**Total fatty acid composition of human Panc1 and MiaPaCa2 pancreatic cancer cells, control versus gemcitabine/paclitaxel-attenuated**

Two human pancreatic ductal adenocarcinoma cell lines, Panc1 and MiaPaCa2, were exposed to escalating doses of gemcitabine plus paclitaxel for about 12 weeks, producing drug-attenuated, resistant populations that were compared with untreated parental cells. Gemcitabine is a nucleoside analogue that blocks DNA synthesis, and paclitaxel stabilises microtubules. Lipid extracts were hydrolysed to release fatty acids from all lipid classes, and the fatty acids were derivatised for LC-MS. FADS2 is the desaturase that starts conversion of linoleic and alpha-linolenic acid into longer, more unsaturated fatty acids.

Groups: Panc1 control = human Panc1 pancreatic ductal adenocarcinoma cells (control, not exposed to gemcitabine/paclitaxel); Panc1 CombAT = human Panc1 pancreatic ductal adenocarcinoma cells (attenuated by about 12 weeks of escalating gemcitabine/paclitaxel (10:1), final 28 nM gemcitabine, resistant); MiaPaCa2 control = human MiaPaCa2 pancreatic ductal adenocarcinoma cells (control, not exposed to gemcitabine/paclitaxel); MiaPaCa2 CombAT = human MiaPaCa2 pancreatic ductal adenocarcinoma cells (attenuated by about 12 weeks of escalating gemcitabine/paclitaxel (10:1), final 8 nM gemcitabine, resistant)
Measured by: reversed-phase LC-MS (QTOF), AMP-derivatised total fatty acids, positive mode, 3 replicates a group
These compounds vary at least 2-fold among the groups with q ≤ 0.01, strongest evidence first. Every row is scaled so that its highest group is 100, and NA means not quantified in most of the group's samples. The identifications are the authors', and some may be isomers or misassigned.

| name | Panc1 control | Panc1 CombAT | MiaPaCa2 control | MiaPaCa2 CombAT |
| --- | --- | --- | --- | --- |
| 22:2-AMP | 100 | 50 | 16 | 29 |
| 20:2-AMP | 100 | 37 | 32 | 30 |
| 24:1-AMP | 25 | 100 | 50 | 65 |
| 22:6-AMP | 100 | 47 | 57 | 47 |
| 20:5-AMP | 46 | 81 | 100 | 99 |
| 22:4-AMP | 100 | 56 | 62 | 50 |

Several long-chain polyunsaturated fatty acids, including 22:6, 22:4, 20:2 and 22:2, are highest in untreated Panc1 cells and fall to roughly a third to a half of that level in the resistant Panc1 cells; the fall in 22:6 and 22:4 is consistent with lower desaturase activity. Eicosapentaenoic acid (20:5) goes the other way, being lowest in untreated Panc1, while nervonic acid (24:1) peaks in resistant Panc1. Cells were grown in fetal calf serum, so part of the fatty acid pool is taken up from the medium, and the resistant populations were derived separately over weeks, so some differences may reflect drift rather than drug exposure alone.